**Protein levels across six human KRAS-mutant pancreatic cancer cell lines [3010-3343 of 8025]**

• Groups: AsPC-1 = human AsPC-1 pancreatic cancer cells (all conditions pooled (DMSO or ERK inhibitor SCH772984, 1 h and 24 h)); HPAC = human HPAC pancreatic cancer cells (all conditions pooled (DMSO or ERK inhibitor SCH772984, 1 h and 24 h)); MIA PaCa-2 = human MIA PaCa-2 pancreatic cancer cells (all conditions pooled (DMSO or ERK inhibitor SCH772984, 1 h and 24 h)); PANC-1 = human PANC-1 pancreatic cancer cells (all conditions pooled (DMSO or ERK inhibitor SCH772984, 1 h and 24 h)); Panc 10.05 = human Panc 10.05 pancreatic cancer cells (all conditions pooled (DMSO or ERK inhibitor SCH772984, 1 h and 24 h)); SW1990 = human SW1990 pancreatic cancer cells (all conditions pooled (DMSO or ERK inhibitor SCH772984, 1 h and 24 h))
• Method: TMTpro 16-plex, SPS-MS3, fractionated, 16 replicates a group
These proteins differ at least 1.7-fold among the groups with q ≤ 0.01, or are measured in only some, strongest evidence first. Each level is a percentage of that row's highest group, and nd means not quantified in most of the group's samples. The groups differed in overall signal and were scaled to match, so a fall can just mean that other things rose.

symbol	protein_name	AsPC-1	HPAC	MIA PaCa-2	PANC-1	Panc 10.05	SW1990
PON2	Serum paraoxonase/arylesterase 2	100	56	11	37	67	17
ALDH4A1	Delta-1-pyrroline-5-carboxylate dehydrogenase, mitochondrial	18	100	67	71	11	46
NOA1	Nitric oxide-associated protein 1	29	55	11	100	70	13
CTPS2	CTP synthase 2	11	64	100	83	25	74
MVB12B	Multivesicular body subunit 12B	29	nd	nd	100	nd	11
ZC3H12A	Endoribonuclease ZC3H12A	11	100	nd	51	nd	nd
STAMBPL1	AMSH-like protease	69	86	nd	22	100	11
HPS6	BLOC-2 complex member HPS6	11	100	27	68	42	25
LRRFIP2	Leucine-rich repeat flightless-interacting protein 2	50	44	50	25	11	100
CBX6	Chromobox protein homolog 6	nd	100	25	nd	11	37
ATP5MK	ATP synthase F(0) complex subunit k, mitochondrial	11	100	23	67	21	32
KLF16	Krueppel-like factor 16	33	nd	69	11	nd	100
SELENOI	Ethanolaminephosphotransferase 1	100	42	49	24	11	49
ATN1	Atrophin-1	11	23	53	100	37	85
SCRN1	Secernin-1	61	100	11	97	76	97
MSH3	DNA mismatch repair protein Msh3	58	100	80	55	24	11
BAG3	BAG family molecular chaperone regulator 3	11	15	32	100	30	31
GYS1	Glycogen [starch] synthase, muscle	18	40	38	17	11	100
PACS2	Phosphofurin acidic cluster sorting protein 2	11	96	nd	nd	nd	100
HSP90AA4P	Putative heat shock protein HSP 90-alpha A4	17	60	100	12	16	45
ARHGEF12	Rho guanine nucleotide exchange factor 12	100	14	19	65	34	12
ERCC6	DNA excision repair protein ERCC-6	24	12	100	45	46	78
GPATCH11	G patch domain-containing protein 11	100	37	60	12	93	55
HELZ2	3'-5' exoribonuclease HELZ2	15	21	30	12	53	100
FAM234A	Protein FAM234A	100	12	34	39	nd	45
CCDC43	Coiled-coil domain-containing protein 43	28	23	84	12	100	75
TULP3	Tubby-related protein 3	21	12	31	15	17	100
CHPF2	Chondroitin sulfate glucuronyltransferase	12	12	74	100	12	98
NME6	Nucleoside diphosphate kinase 6	70	100	23	31	33	12
EIF5A2	Eukaryotic translation initiation factor 5A-2	19	36	12	75	39	100
PPP3R1	Calcineurin subunit B type 1	42	100	12	12	24	43
C1GALT1C1	C1GALT1-specific chaperone 1	43	100	16	14	57	12
MAP3K2	Mitogen-activated protein kinase kinase kinase 2	49	72	43	100	14	12
CYTH1	Cytohesin-1	nd	12	nd	100	nd	44
MRFAP1L2	MORF4 family associated protein 1 like 2	100	nd	nd	13	nd	12
PSMD4	26S proteasome non-ATPase regulatory subunit 4	33	22	25	100	12	44
PC	Pyruvate carboxylase, mitochondrial	91	12	61	31	12	100
MRPL14	Large ribosomal subunit protein uL14m	75	100	94	46	34	12
KCNN4	Intermediate conductance calcium-activated potassium channel protein 4	100	28	12	nd	70	28
MTFR1	Mitochondrial fission regulator 1	26	43	65	100	23	12
HK2	Hexokinase-2	37	95	45	12	63	100
MTRR	Methionine synthase reductase	38	91	100	71	nd	12
TM9SF1	Transmembrane 9 superfamily member 1	43	23	12	32	33	100
WDR48	WD repeat-containing protein 48	12	38	91	24	32	100
WDR55	WD repeat-containing protein 55	56	12	100	23	50	46
UBE2V1	Ubiquitin-conjugating enzyme E2 variant 1	26	18	26	12	22	100
YTHDC2	3'-5' RNA helicase YTHDC2	53	74	100	49	49	12
RMI2	RecQ-mediated genome instability protein 2	20	nd	100	nd	12	59
DNAJB4	DnaJ homolog subfamily B member 4	22	16	12	100	14	41
CYGB	Cytoglobin	nd	nd	nd	100	nd	8
ZBTB21	Zinc finger and BTB domain-containing protein 21	nd	31	100	12	14	24
CLCN7	H(+)/Cl(-) exchange transporter 7	23	47	100	67	12	56
RBMX2	RNA-binding motif protein, X-linked 2	15	89	67	100	12	37
FOXC1	Forkhead box protein C1	nd	100	nd	12	nd	28
DUSP23	Dual specificity protein phosphatase 23	98	50	12	100	86	23
SMIM12	Small integral membrane protein 12	nd	38	12	45	100	39
SETMAR	Histone-lysine N-methyltransferase SETMAR	nd	8	nd	100	nd	nd
ZFP91	E3 ubiquitin-protein ligase ZFP91	30	40	12	24	100	23
RNASEL	2-5A-dependent ribonuclease	21	100	nd	nd	12	20
NR2F6	Nuclear receptor subfamily 2 group F member 6	12	19	100	42	37	12
SLC45A1	Proton-associated sugar transporter A	nd	nd	100	6	nd	nd
STIL	SCL-interrupting locus protein	nd	45	62	100	nd	12
TARBP1	tRNA (guanosine(18)-2'-O)-methyltransferase TARBP1	56	21	12	100	57	42
GALT	Galactose-1-phosphate uridylyltransferase	59	48	12	65	100	16
TOMM40L	Mitochondrial import receptor subunit TOM40B	12	100	30	nd	71	33
MRPL10	Large ribosomal subunit protein uL10m	22	70	68	100	70	12
MYO5C	Unconventional myosin-Vc	nd	100	nd	12	100	20
POMGNT1	Protein O-linked-mannose beta-1,2-N-acetylglucosaminyltransferase 1	27	12	nd	100	nd	15
B4GALT3	Beta-1,4-galactosyltransferase 3	53	100	31	12	32	64
CHST12	Carbohydrate sulfotransferase 12	nd	12	22	100	nd	13
YIPF6	Protein YIPF6	28	12	nd	100	36	17
DNAJC8	DnaJ homolog subfamily C member 8	22	38	100	94	12	59
GTPBP8	GTP-binding protein 8	36	98	12	100	nd	nd
MRPL47	Large ribosomal subunit protein uL29m	34	32	35	12	100	22
HSD3B7	3 beta-hydroxysteroid dehydrogenase type 7	96	nd	85	24	100	12
PYGB	Glycogen phosphorylase, brain form	100	44	74	34	12	48
PPOX	Protoporphyrinogen oxidase	12	52	99	33	98	100
TEAD1	Transcriptional enhancer factor TEF-1	12	14	22	31	100	nd
LSM3	U6 snRNA-associated Sm-like protein LSm3	24	12	100	47	16	84
CCDC59	Thyroid transcription factor 1-associated protein 26	87	23	100	33	16	12
GGA3	ADP-ribosylation factor-binding protein GGA3	46	12	42	79	27	100
LRRC20	Leucine-rich repeat-containing protein 20	41	73	nd	100	66	12
SBDS	Ribosome maturation protein SBDS	47	12	22	31	26	100
RNF123	E3 ubiquitin-protein ligase RNF123	32	100	30	12	83	45
IVL	Involucrin	nd	9	nd	nd	75	100
NPM3	Nucleoplasmin-3	42	52	49	58	100	12
CDC23	Cell division cycle protein 23 homolog	16	100	23	12	22	21
SSR3	Translocon-associated protein subunit gamma	23	59	12	100	35	61
MTERF4	Transcription termination factor 4, mitochondrial	86	53	100	49	16	12
MAP2K6	Dual specificity mitogen-activated protein kinase kinase 6	nd	100	nd	12	nd	48
CWC25	Pre-mRNA-splicing factor CWC25 homolog	44	12	100	14	26	86
ZFC3H1	Zinc finger C3H1 domain-containing protein	64	12	55	100	96	66
DAP	Death-associated protein 1	48	100	12	39	16	18
AGPAT3	1-acyl-sn-glycerol-3-phosphate acyltransferase gamma	86	46	44	12	26	100
TMF1	TATA element modulatory factor	35	100	31	30	12	40
S100A3	Protein S100-A3	nd	nd	13	100	61	12
SNX19	Sorting nexin-19	nd	nd	27	100	nd	12
BRMS1L	Breast cancer metastasis-suppressor 1-like protein	37	100	22	12	37	55
MICOS13	MICOS complex subunit MIC13	38	100	20	65	12	12
TMCO4	Transmembrane and coiled-coil domain-containing protein 4	66	100	34	nd	12	21
USP36	Ubiquitin carboxyl-terminal hydrolase 36	16	30	52	34	12	100
SERPINB1	Leukocyte elastase inhibitor	100	47	21	12	57	62
MFSD4B	Sodium-dependent glucose transporter 1	nd	nd	12	100	nd	nd
MRPL1	Large ribosomal subunit protein uL1m	70	34	71	100	12	46
FAM133B/FAM133A	Protein FAM133B	38	54	36	78	12	100
VAT1	Synaptic vesicle membrane protein VAT-1 homolog	86	37	12	26	98	100
ERCC3	General transcription and DNA repair factor IIH helicase/translocase subunit XPB	100	12	29	37	50	21
LUZP1	Leucine zipper protein 1	58	69	15	77	12	100
TUT1	Speckle targeted PIP5K1A-regulated poly(A) polymerase	22	44	20	20	100	12
RP2	Protein XRP2	22	12	68	100	79	56
CLCC1	Chloride channel CLIC-like protein 1	79	83	100	56	12	76
ZNF217	Zinc finger protein 217	12	19	100	29	17	19
AGA	N(4)-(beta-N-acetylglucosaminyl)-L-asparaginase	12	37	100	56	nd	18
MET	Hepatocyte growth factor receptor	86	96	nd	12	100	37
ACSS1	Acetyl-coenzyme A synthetase 2-like, mitochondrial	16	100	24	12	nd	14
ESCO2	N-acetyltransferase ESCO2	12	72	100	nd	22	31
QSOX2	Sulfhydryl oxidase 2	73	17	30	56	100	12
KLHDC3	Kelch domain-containing protein 3	nd	12	37	nd	nd	100
COA5	Cytochrome c oxidase assembly factor 5	100	nd	12	68	74	12
CFAP54	Cilia- and flagella-associated protein 54	nd	100	30	86	nd	12
CPLX1	Complexin-1	28	nd	19	nd	100	12
KLF3	Krueppel-like factor 3	100	77	nd	nd	nd	12
BCAS3	BCAS3 microtubule associated cell migration factor	nd	12	100	18	21	28
CHSY1	Chondroitin sulfate synthase 1	nd	nd	12	100	28	26
OTULIN	Ubiquitin thioesterase otulin	61	74	12	60	100	54
WDR45	WD repeat domain phosphoinositide-interacting protein 4	87	21	21	12	100	13
ARL8B	ADP-ribosylation factor-like protein 8B	33	100	23	41	30	12
ACTR1B	Beta-centractin	12	74	17	44	100	39
CAMSAP3	Calmodulin-regulated spectrin-associated protein 3	100	60	12	nd	86	14
RAB4A	Ras-related protein Rab-4A	56	100	47	84	12	29
PLXNB1	Plexin-B1	19	12	42	nd	100	nd
RPS6KA4	Ribosomal protein S6 kinase alpha-4	88	100	44	12	85	66
CEP76	Centrosomal protein of 76 kDa	12	100	37	98	98	36
CYCS	Cytochrome c	12	34	13	35	30	100
TBCK	TBC domain-containing protein kinase-like protein	54	20	62	100	12	71
ARSA	Arylsulfatase A	100	82	62	59	16	12
SAR1B	Small COPII coat GTPase SAR1B	12	39	47	20	40	100
QTRT2	Queuine tRNA-ribosyltransferase accessory subunit 2	40	41	54	52	100	12
ZSWIM8	Zinc finger SWIM domain-containing protein 8	27	24	100	59	73	12
TIMMDC1	Complex I assembly factor TIMMDC1, mitochondrial	12	94	90	100	99	33
GSN	Gelsolin	12	43	21	100	22	20
SNX7	Sorting nexin-7	81	12	61	13	69	100
RAP2B	Ras-related protein Rap-2b	12	70	43	36	100	68
MTRFR	Mitochondrial translation release factor in rescue	12	nd	19	100	nd	65
ABHD10	Palmitoyl-protein thioesterase ABHD10, mitochondrial	37	32	12	29	100	46
VPS50	Syndetin	100	36	12	23	28	27
SEL1L	Protein sel-1 homolog 1	100	51	12	34	79	71
PHLDA2	Pleckstrin homology-like domain family A member 2	73	12	nd	100	15	25
STAT2	Signal transducer and activator of transcription 2	24	49	12	19	100	66
ZDHHC6	Palmitoyltransferase ZDHHC6	100	56	nd	12	17	14
TMC7	Transmembrane channel-like protein 7	100	nd	nd	nd	nd	11
VEPH1	Ventricular zone-expressed PH domain-containing protein homolog 1	nd	12	100	nd	nd	nd
SMC6	Structural maintenance of chromosomes protein 6	28	12	100	89	83	58
RLF	Zinc finger protein Rlf	nd	33	34	100	48	12
LSM7	U6 snRNA-associated Sm-like protein LSm7	64	26	100	62	33	12
TCF20	Transcription factor 20	18	100	15	25	12	37
AGK	Acylglycerol kinase, mitochondrial	12	54	61	46	100	32
BLOC1S3	Biogenesis of lysosome-related organelles complex 1 subunit 3	12	16	13	16	100	29
PLEKHF2	Pleckstrin homology domain-containing family F member 2	63	85	12	33	100	25
DPP7	Dipeptidyl peptidase 2	40	100	75	47	12	48
MLLT1	Protein ENL	12	22	100	57	43	44
TOM1	Target of Myb1 membrane trafficking protein	44	100	35	44	12	61
IFITM3	Interferon-induced transmembrane protein 3	23	12	40	100	95	77
SAAL1	Protein SAAL1	22	12	68	65	39	100
KIAA0319L	Dyslexia-associated protein KIAA0319-like protein	41	49	30	100	12	42
YTHDF1	YTH domain-containing family protein 1	39	59	83	12	16	100
AMACR	Alpha-methylacyl-CoA racemase	39	100	25	12	21	nd
PDIA6	Protein disulfide-isomerase A6	25	19	18	13	12	100
UQCRQ	Cytochrome b-c1 complex subunit 8	100	25	86	26	38	12
BOLA2	BolA-like protein 2	54	12	18	34	100	74
BLTP3A	Bridge-like lipid transfer protein family member 3A	12	44	100	43	36	33
SMIM7	Small integral membrane protein 7	14	45	12	100	19	87
FOSL2	Fos-related antigen 2	12	63	16	nd	34	100
PKIG	cAMP-dependent protein kinase inhibitor gamma	nd	nd	57	100	nd	12
RPL37A	Large ribosomal subunit protein eL43	12	15	25	100	19	39
ADGRE5	Adhesion G protein-coupled receptor E5	100	12	25	24	60	20
RPP40	Ribonuclease P protein subunit p40	100	12	39	74	16	44
TMEM165	Putative divalent cation/proton antiporter TMEM165	22	100	23	23	12	14
CCDC9	Coiled-coil domain-containing protein 9	81	48	74	43	12	100
GTF3A	Transcription factor IIIA	nd	nd	100	12	29	nd
ZDHHC20	Palmitoyltransferase ZDHHC20	34	100	20	nd	12	17
CRTC3	CREB-regulated transcription coactivator 3	49	12	13	100	87	93
AP4S1	AP-4 complex subunit sigma-1	nd	100	12	44	33	64
EIF1AX/EIF1AY	Eukaryotic translation initiation factor 1A, X-chromosomal	23	18	59	12	20	100
TIMM10B	Mitochondrial import inner membrane translocase subunit Tim10 B	12	17	42	100	14	34
SNX3	Sorting nexin-3	100	38	50	80	12	62
GTF2E2	Transcription initiation factor IIE subunit beta	56	41	80	100	12	33
GAA	Lysosomal alpha-glucosidase	12	42	100	25	46	15
BUB1B	Mitotic checkpoint serine/threonine-protein kinase BUB1 beta	12	23	100	57	58	20
DHX40	Probable ATP-dependent RNA helicase DHX40	65	12	100	31	nd	23
THBD	Thrombomodulin	100	12	nd	nd	30	48
RASA1	Ras GTPase-activating protein 1	19	32	12	13	100	43
NF1	Neurofibromin	12	50	37	32	100	97
CUEDC1	CUE domain-containing protein 1	49	79	12	100	nd	56
ARPIN	Arpin	74	45	24	48	100	12
CUTA	Protein CutA	15	20	12	18	29	100
MTMR10	Myotubularin-related protein 10	100	nd	12	31	76	30
SEPTIN10	Septin-10	63	12	26	37	87	100
NUSAP1	Nucleolar and spindle-associated protein 1	37	12	100	42	56	29
TJP1	Tight junction protein 1	25	27	12	24	100	36
CALCOCO1	Calcium-binding and coiled-coil domain-containing protein 1	100	41	29	12	27	77
EIF2AK4	eIF-2-alpha kinase GCN2	12	24	100	32	45	44
TMBIM1	Protein lifeguard 3	100	96	13	12	39	63
ATG5	Autophagy protein 5	100	12	19	51	29	25
TMEM51	Transmembrane protein 51	14	100	nd	70	nd	12
AMMECR1	Nuclear protein AMMECR1	100	38	32	49	87	12
PHC1	Polyhomeotic-like protein 1	nd	10	nd	nd	nd	100
FAM3A	Protein FAM3A	81	12	31	55	88	100
KANK1	KN motif and ankyrin repeat domain-containing protein 1	31	nd	nd	100	nd	12
ST3GAL1	CMP-N-acetylneuraminate-beta-galactosamide-alpha-2,3-sialyltransferase 1	100	75	nd	nd	13	60
ATG16L1	Autophagy-related protein 16-1	41	49	65	100	13	25
GNAI1	Guanine nucleotide-binding protein G(i) subunit alpha-1	100	31	nd	13	17	15
RASSF1	Ras association domain-containing protein 1	43	100	13	17	nd	28
FEM1A	Protein fem-1 homolog A	nd	nd	nd	100	4	nd
MRPS11	Small ribosomal subunit protein uS11m	49	94	13	53	100	37
RPLP1	Large ribosomal subunit protein P1	13	54	65	100	43	57
MAP2K1	Dual specificity mitogen-activated protein kinase kinase 1	13	34	36	28	100	51
PITRM1	Presequence protease, mitochondrial	63	48	89	65	13	100
KIF14	Kinesin-like protein KIF14	100	13	27	97	99	71
ANAPC5	Anaphase-promoting complex subunit 5	28	13	100	22	17	13
PEA15	Astrocytic phosphoprotein PEA-15	13	23	29	48	100	77
CEP135	Centrosomal protein of 135 kDa	100	27	nd	nd	13	67
TMEM120B	Transmembrane protein 120B	nd	nd	35	98	100	13
UTP11	Probable U3 small nucleolar RNA-associated protein 11	13	54	100	46	15	36
ATP5IF1	ATPase inhibitor, mitochondrial	100	95	53	82	34	13
DERL2	Derlin-2	13	66	50	100	nd	47
HABP4	Intracellular hyaluronan-binding protein 4	35	94	100	79	34	13
BIN1	Myc box-dependent-interacting protein 1	46	13	55	27	54	100
RUSF1	RUS family member 1	79	13	41	28	43	100
NFATC2IP	NFATC2-interacting protein	97	31	100	13	27	29
RPL11	Large ribosomal subunit protein uL5	28	23	14	50	100	13
MAML1	Mastermind-like protein 1	13	19	100	15	15	28
ARHGEF6	Rho guanine nucleotide exchange factor 6	77	nd	24	51	100	13
UBE2H	Ubiquitin-conjugating enzyme E2 H	42	57	13	14	100	45
EPB41L5	Band 4.1-like protein 5	18	33	13	100	16	19
PGGHG	Protein-glucosylgalactosylhydroxylysine glucosidase	25	nd	100	57	13	nd
GTPBP6	Putative GTP-binding protein 6	16	22	100	18	28	13
WBP4	WW domain-binding protein 4	13	32	31	40	30	100
TMEM237	Transmembrane protein 237	18	13	100	22	nd	84
C19orf53	Leydig cell tumor 10 kDa protein homolog	15	30	30	44	100	13
DTWD1	tRNA-uridine aminocarboxypropyltransferase 1	nd	13	100	82	22	nd
VPS8	Vacuolar protein sorting-associated protein 8 homolog	13	34	40	100	50	45
RAB24	Ras-related protein Rab-24	35	13	26	100	nd	45
USP46	Ubiquitin carboxyl-terminal hydrolase 46	32	66	100	16	13	89
ARL5A	ADP-ribosylation factor-like protein 5A	100	87	96	nd	nd	13
ZC2HC1A	Zinc finger C2HC domain-containing protein 1A	40	42	31	100	63	13
PIP4P1	Type 1 phosphatidylinositol 4,5-bisphosphate 4-phosphatase	13	73	62	44	100	37
PARP14	Protein mono-ADP-ribosyltransferase PARP14	13	37	14	32	97	100
SACS	Sacsin	59	76	100	30	28	13
SLC33A1	Acetyl-coenzyme A transporter 1	100	30	13	26	39	17
SMTN	Smoothelin	nd	13	37	36	30	100
MAPRE2	Microtubule-associated protein RP/EB family member 2	53	33	34	100	13	28
ADAT2	tRNA-specific adenosine deaminase 2	100	nd	29	13	nd	17
MSRB2	Methionine-R-sulfoxide reductase B2, mitochondrial	100	13	53	21	47	23
RANBP6	Ran-binding protein 6	16	81	100	13	60	76
GEMIN6	Gem-associated protein 6	45	97	74	54	100	13
HADH	Hydroxyacyl-coenzyme A dehydrogenase, mitochondrial	92	96	36	13	100	30
SLC30A7	Zinc transporter 7	50	43	100	13	35	24
HEXA	Beta-hexosaminidase subunit alpha	19	41	40	100	13	17
GJB3	Gap junction beta-3 protein	13	100	nd	nd	71	17
ATRX	Transcriptional regulator ATRX	41	13	61	35	100	30
ITGA3	Integrin alpha-3	13	29	13	31	52	100
GATA6	Transcription factor GATA-6	81	100	nd	nd	nd	13
MAN2A1	Alpha-mannosidase 2	100	53	35	13	53	32
H1-3	Histone H1.3	43	42	100	34	13	13
WDHD1	WD repeat and HMG-box DNA-binding protein 1	13	63	69	36	100	53
IP6K1	Inositol hexakisphosphate kinase 1	17	71	65	100	13	55
SPECC1L	Cytospin-A	13	66	20	27	23	100
HMGA2	High mobility group protein HMGI-C	47	13	nd	100	13	29
ITFG1	T-cell immunomodulatory protein	100	13	51	43	nd	48
KIDINS220	Kinase D-interacting substrate of 220 kDa	32	18	87	100	13	88
ZNF384	Zinc finger protein 384	32	68	100	13	61	34
CPT1A	Carnitine O-palmitoyltransferase 1, liver isoform	100	31	17	81	13	75
CASK	Peripheral plasma membrane protein CASK	36	100	13	25	47	37
ATPAF2	ATP synthase mitochondrial F1 complex assembly factor 2	26	34	100	15	25	13
XPNPEP3	Xaa-Pro aminopeptidase 3	13	76	72	100	38	27
RPLP2	Large ribosomal subunit protein P2	28	43	28	13	78	100
SEPTIN11	Septin-11	27	38	27	42	13	100
LDLR	Low-density lipoprotein receptor	55	62	13	66	79	100
AIG1	Androgen-induced gene 1 protein	nd	100	nd	nd	13	40
POLE4	DNA polymerase epsilon subunit 4	14	37	100	13	46	14
ZNF740	Zinc finger protein 740	25	13	nd	nd	100	20
KDSR	3-ketodihydrosphingosine reductase	58	28	50	100	54	13
SDC1	Syndecan-1	88	22	13	25	36	100
TMEM205	Transmembrane protein 205	100	13	24	57	92	52
DLG3	Disks large homolog 3	100	30	nd	nd	34	13
ECD	Protein ecdysoneless homolog	21	65	100	82	46	13
SINHCAF	SIN3-HDAC complex-associated factor	100	56	98	69	89	13
RFC4	Replication factor C subunit 4	55	35	32	45	100	13
MACIR	Macrophage immunometabolism regulator	nd	11	100	nd	nd	nd
KMT2D	Histone-lysine N-methyltransferase 2D	46	17	13	18	100	24
ASAP2	Arf-GAP with SH3 domain, ANK repeat and PH domain-containing protein 2	54	100	13	64	29	17
ERCC4	DNA repair endonuclease XPF	16	32	61	100	13	23
CDKAL1	Threonylcarbamoyladenosine tRNA methylthiotransferase	21	13	41	92	100	70
NPNT	Nephronectin	100	nd	nd	10	nd	nd
SLC25A19	Mitochondrial thiamine pyrophosphate carrier	26	13	100	35	62	21
MYL12A/MYL12B	Myosin regulatory light chain 12A	27	60	13	21	28	100
PSMG3	Proteasome assembly chaperone 3	39	26	100	46	50	13
ARL15	ADP-ribosylation factor-like protein 15	nd	100	13	28	23	nd
MTRF1L	Peptide chain release factor 1-like, mitochondrial	44	nd	100	30	38	13
ARL1	ADP-ribosylation factor-like protein 1	100	59	13	19	76	19
IMUP	Immortalization up-regulated protein	44	92	13	16	100	45
NUFIP1	FMR1-interacting protein NUFIP1	88	25	95	13	83	100
PEX12	Peroxisome assembly protein 12	37	nd	23	13	100	81
SLC44A1	Choline transporter-like protein 1	30	67	13	13	100	22
NCAPH2	Condensin-2 complex subunit H2	78	60	13	17	100	42
GPBP1	Vasculin	34	13	100	24	nd	35
ERGIC1	Endoplasmic reticulum-Golgi intermediate compartment protein 1	19	13	14	100	50	33
BRCA1	Breast cancer type 1 susceptibility protein	99	63	46	13	100	38
C2CD2	C2 domain-containing protein 2	13	nd	100	nd	nd	nd
MPV17L	Mpv17-like protein	13	100	24	81	nd	nd
SLC38A10	Solute carrier family 38 member 10	13	28	18	100	20	44
KANK2	KN motif and ankyrin repeat domain-containing protein 2	66	17	13	100	18	41
LACTB2	Endoribonuclease LACTB2	45	45	13	44	100	16
SSNA1	Microtubule nucleation factor SSNA1	55	87	nd	13	100	13
AMFR	E3 ubiquitin-protein ligase AMFR	46	77	100	76	13	19
HDAC10	Polyamine deacetylase HDAC10	45	13	nd	nd	nd	100
JAK1	Tyrosine-protein kinase JAK1	100	87	13	77	20	33
GPAM	Glycerol-3-phosphate acyltransferase 1, mitochondrial	57	39	77	13	100	25
PRKAB2	5'-AMP-activated protein kinase subunit beta-2	21	100	14	13	18	58
CARS2	Probable cysteine--tRNA ligase, mitochondrial	43	33	91	13	100	45
P4HA1	Prolyl 4-hydroxylase subunit alpha-1	65	47	38	66	13	100
CFLAR	CASP8 and FADD-like apoptosis regulator	20	nd	10	nd	100	nd
CLUAP1	Clusterin-associated protein 1	13	nd	100	26	84	46
ZNF837	Zinc finger protein 837	nd	nd	100	nd	16	13
DIABLO	Diablo IAP-binding mitochondrial protein	100	40	13	22	28	77
TSEN54	tRNA-splicing endonuclease subunit Sen54	57	20	100	nd	13	60
FLCN	Folliculin	20	13	71	100	nd	22
OCIAD1	OCIA domain-containing protein 1	43	94	46	72	100	13
NME3	Nucleoside diphosphate kinase 3	60	67	38	100	20	13
CCN1	CCN family member 1	13	21	15	100	69	36
MYADM	Myeloid-associated differentiation marker	13	30	27	67	28	100
TIPIN	TIMELESS-interacting protein	23	13	62	100	74	36
NIPBL	Nipped-B-like protein	64	100	46	70	74	13